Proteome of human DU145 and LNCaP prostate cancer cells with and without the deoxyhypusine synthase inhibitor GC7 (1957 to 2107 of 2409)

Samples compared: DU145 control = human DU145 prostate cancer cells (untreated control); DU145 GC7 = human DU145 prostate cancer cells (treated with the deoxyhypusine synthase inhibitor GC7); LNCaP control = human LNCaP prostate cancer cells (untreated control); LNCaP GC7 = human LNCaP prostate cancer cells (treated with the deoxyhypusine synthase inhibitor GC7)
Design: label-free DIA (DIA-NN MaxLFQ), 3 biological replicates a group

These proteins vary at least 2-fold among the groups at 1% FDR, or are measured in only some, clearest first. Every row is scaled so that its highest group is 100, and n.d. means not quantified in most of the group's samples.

gene_name	protein_name	DU145 control	DU145 GC7	LNCaP control	LNCaP GC7
PLEKHA7	Pleckstrin homology domain-containing family A member 7	38	n.d.	100	85
PDF	Peptide deformylase, mitochondrial	49	44	100	96
NDUFAF3	NADH dehydrogenase [ubiquinone] 1 alpha subcomplex assembly factor 3	91	44	100	81
HEMK2	Methyltransferase HEMK2	100	93	38	45
SMAD2	Mothers against decapentaplegic homolog 2	40	51	100	98
PGK2	Phosphoglycerate kinase 2	49	38	81	100
TRAPPC11	Trafficking protein particle complex subunit 11	48	61	100	91
CARMIL1	F-actin-uncapping protein LRRC16A	100	100	50	49
TRIO	Triple functional domain protein	100	97	44	48
ATG13	Autophagy-related protein 13	44	50	89	100
ARL8A/ARL8B	ADP-ribosylation factor-like protein 8A	48	53	96	100
COX7A2L	Cytochrome c oxidase subunit 7A2-like, mitochondrial	100	67	61	43
DBI	Acyl-CoA-binding protein	59	49	100	99
MSMO1	Methylsterol monooxygenase 1	100	69	44	44
PPCDC	Phosphopantothenoylcysteine decarboxylase	73	100	45	51
KIF1B	Kinesin-like protein KIF1B	100	73	47	49
CHD3	Chromodomain-helicase-DNA-binding protein 3	41	43	79	100
UBE2T	Ubiquitin-conjugating enzyme E2 T	100	39	74	60
LYPLA2	Acyl-protein thioesterase 2	79	100	47	49
CCNL1	Cyclin-L1	92	100	47	43
DNAJB2	DnaJ homolog subfamily B member 2	48	47	100	84
SMG7	Nonsense-mediated mRNA decay factor SMG7	100	76	55	38
TPX2	Targeting protein for Xklp2	100	56	46	42
HIF1AN	Hypoxia-inducible factor 1-alpha inhibitor	95	100	44	45
TMCO4	Transmembrane and coiled-coil domain-containing protein 4	38	41	87	100
HPDL	4-hydroxyphenylpyruvate dioxygenase-like protein	100	36	n.d.	n.d.
DSP	Desmoplakin	47	41	100	91
MRPL21	Large ribosomal subunit protein bL21m	53	n.d.	100	33
APLP2	Amyloid beta precursor like protein 2	100	90	53	47
GLUL	Glutamine synthetase	100	82	47	55
MIS12	Protein MIS12 homolog	66	100	35	44
RBM15B	Putative RNA-binding protein 15B	48	52	98	100
SBF1	Myotubularin-related protein 5	43	42	100	95
ELP6	Elongator complex protein 6	100	84	50	50
MARF1	Meiosis regulator and mRNA stability factor 1	62	36	91	100
BAZ2A	Bromodomain adjacent to zinc finger domain protein 2A	100	89	45	40
TMEM70	Transmembrane protein 70, mitochondrial	48	42	100	83
C1D	Nuclear nucleic acid-binding protein C1D	96	100	41	53
RETREG3	Reticulophagy regulator 3	78	100	49	48
NEO1	Neogenin	49	41	100	93
EOGT	EGF domain-specific O-linked N-acetylglucosamine transferase	100	94	49	54
ARL6IP6	ADP-ribosylation factor-like protein 6-interacting protein 6	100	85	35	41
TARS3	Threonine--tRNA ligase 2, cytoplasmic	51	48	93	100
FBXO11	F-box only protein 11	100	78	36	40
AKT1	RAC-alpha serine/threonine-protein kinase	54	49	100	87
UNG	Uracil-DNA glycosylase	84	47	100	91
KCNMA1	Calcium-activated potassium channel subunit alpha-1	n.d.	33	79	100
CTU2	Cytoplasmic tRNA 2-thiolation protein 2	100	89	55	45
GGA3	ADP-ribosylation factor-binding protein GGA3	100	79	57	39
JMJD1C	Probable JmjC domain-containing histone demethylation protein 2C	100	84	n.d.	34
FHIP1B	FHF complex subunit HOOK-interacting protein 1B	39	59	100	78
COX5A	Cytochrome c oxidase subunit 5A, mitochondrial	69	47	97	100
AEBP2	Zinc finger protein AEBP2	58	36	100	87
EMSY	BRCA2-interacting transcriptional repressor EMSY	49	48	97	100
CMTM4	CKLF-like MARVEL transmembrane domain-containing protein 4	55	32	76	100
WDR24	GATOR2 complex protein WDR24	43	52	91	100
C1QBP	Complement component 1 Q subcomponent-binding protein, mitochondrial	43	58	90	100
H3-5	Histone H3.3C	50	50	72	100
TUSC2	Tumor suppressor candidate 2	64	43	85	100
PI4KB	Phosphatidylinositol 4-kinase beta	100	98	44	43
GGA1	ADP-ribosylation factor-binding protein GGA1	45	55	91	100
TARBP2	RISC-loading complex subunit TARBP2	100	65	39	38
GLIPR2	Golgi-associated plant pathogenesis-related protein 1	48	47	90	100
SMG5	Nonsense-mediated mRNA decay factor SMG5	100	85	56	47
CTSC	Dipeptidyl peptidase 1	90	100	n.d.	30
TRIM32	E3 ubiquitin-protein ligase TRIM32	100	77	n.d.	43
PPHLN1	Periphilin-1	99	100	53	43
GPSM1	G-protein-signaling modulator 1	33	42	100	95
NRM	Nurim	99	100	58	45
YOD1	Ubiquitin thioesterase OTU1	40	50	94	100
NUDT18	8-oxo-dGDP phosphatase NUDT18	53	39	99	100
CNNM3	Metal transporter CNNM3	36	47	96	100
MTMR14	Phosphatidylinositol-3,5-bisphosphate 3-phosphatase MTMR14	50	50	100	86
APOL2	Apolipoprotein L2	100	89	42	44
C11orf98	Uncharacterized protein C11orf98	51	47	81	100
DENND1A	DENN domain-containing protein 1A	80	100	30	33
R3HDM4	R3H domain-containing protein 4	31	53	60	100
CEBPB	CCAAT/enhancer-binding protein beta	35	100	54	79
PEX19	Peroxisomal biogenesis factor 19	54	50	90	100
MYO18A	Unconventional myosin-XVIIIa	87	100	40	53
RARS2	Probable arginine--tRNA ligase, mitochondrial	62	45	100	75
MTA3	Metastasis-associated protein MTA3	100	73	42	41
GOLPH3L	Golgi phosphoprotein 3-like	100	86	48	59
IP6K1	Inositol hexakisphosphate kinase 1	100	99	50	48
RNF169	E3 ubiquitin-protein ligase RNF169	100	76	55	43
STXBP4	Syntaxin-binding protein 4	100	79	33	n.d.
RWDD4	RWD domain-containing protein 4	41	49	100	96
CSTB	Cystatin-B	99	100	49	51
EPG5	Ectopic P granules protein 5 homolog	85	100	44	53
MYL12B/MYL12A	Myosin regulatory light chain 12B	100	98	46	57
POLR2I	DNA-directed RNA polymerase II subunit RPB9	51	46	100	87
SSH3	Protein phosphatase Slingshot homolog 3	88	100	49	53
ITFG1	T-cell immunomodulatory protein	55	50	93	100
AP3M2	AP-3 complex subunit mu-2	100	92	35	38
APTX	Aprataxin	56	40	86	100
AKT1S1	Proline-rich AKT1 substrate 1	43	33	70	100
SEMA4C	Semaphorin-4C	88	100	30	41
TSPAN15	Tetraspanin-15	99	100	40	51
BRAF	Serine/threonine-protein kinase B-raf	38	40	98	100
HSPA12A	Heat shock 70 kDa protein 12A	97	100	47	57
ABLIM1	Actin-binding LIM protein 1	81	100	49	47
FRMD8	FERM domain-containing protein 8	87	100	42	51
PANX1	Pannexin-1	100	99	41	54
ARHGAP12	Rho GTPase-activating protein 12	84	100	39	50
NOL10	Nucleolar protein 10	83	100	52	49
DUS1L	tRNA-dihydrouridine(16/17) synthase [NAD(P)(+)]-like	35	41	92	100
HDDC3	Guanosine-3',5'-bis(diphosphate) 3'-pyrophosphohydrolase MESH1	52	31	96	100
ACAD11	Acyl-CoA dehydrogenase family member 11	76	100	46	46
MRPL57	Large ribosomal subunit protein mL63	41	n.d.	100	n.d.
NDUFAF1	Complex I intermediate-associated protein 30, mitochondrial	71	n.d.	100	36
SMG6	Telomerase-binding protein EST1A	55	42	100	87
ANKLE2	Ankyrin repeat and LEM domain-containing protein 2	65	47	100	91
KIF1C	Kinesin-like protein KIF1C	55	45	98	100
CDYL	Chromodomain Y-like protein	100	87	46	43
POLR2M	DNA-directed RNA polymerase II subunit GRINL1A	95	100	44	51
ESPL1	Separin	100	63	36	n.d.
CHAF1A	Chromatin assembly factor 1 subunit A	45	56	100	87
CLU	Clusterin	96	100	34	42
INTS1	Integrator complex subunit 1	52	48	90	100
RIOK1	Serine/threonine-protein kinase RIO1	77	100	47	54
PLEKHH3	Pleckstrin homology domain-containing family H member 3	n.d.	34	80	100
MED20	Mediator of RNA polymerase II transcription subunit 20	100	97	51	49
CHD1	Chromodomain-helicase-DNA-binding protein 1	100	98	48	39
FBL	rRNA 2'-O-methyltransferase fibrillarin	49	72	96	100
AHNAK2	Protein AHNAK2	88	100	n.d.	33
DCAF1	DDB1- and CUL4-associated factor 1	99	100	54	49
RCN2	Reticulocalbin-2	54	48	87	100
DVL2	Segment polarity protein dishevelled homolog DVL-2	90	100	54	44
CYHR1	Cysteine and histidine-rich protein 1	42	51	100	94
SLC11A2	Natural resistance-associated macrophage protein 2	n.d.	39	100	96
XPNPEP3	Xaa-Pro aminopeptidase 3	50	43	100	92
ITPRID2	Protein ITPRID2	48	56	100	91
DEGS1	Sphingolipid delta(4)-desaturase DES1	70	45	100	97
TIA1	Cytotoxic granule associated RNA binding protein TIA1	100	97	55	48
MRPS33	Small ribosomal subunit protein mS33	86	n.d.	100	42
NT5C	5'(3')-deoxyribonucleotidase, cytosolic type	78	100	49	60
HDHD5	Haloacid dehalogenase-like hydrolase domain-containing 5	85	50	100	82
NEMP1	Nuclear envelope integral membrane protein 1	100	94	35	n.d.
TBC1D2B	TBC1 domain family member 2B	72	100	43	45
GUF1	Translation factor GUF1, mitochondrial	100	47	85	70
ELMOD2	ELMO domain-containing protein 2	60	48	97	100
RBM5	RNA-binding protein 5	43	64	100	98
PRR11	Proline-rich protein 11	100	45	n.d.	n.d.
MTX3	Metaxin-3	49	53	96	100
FBXW11	F-box/WD repeat-containing protein 11	100	51	58	44
KCTD5	BTB/POZ domain-containing protein KCTD5	100	48	86	77
PRCP	Lysosomal Pro-X carboxypeptidase	89	100	50	59
GPATCH1	G patch domain-containing protein 1	97	100	47	61
SCRN3	Secernin-3	48	58	98	100
MOCOS	Molybdenum cofactor sulfurase	49	100	71	86
DDB2	DNA damage-binding protein 2	49	46	78	100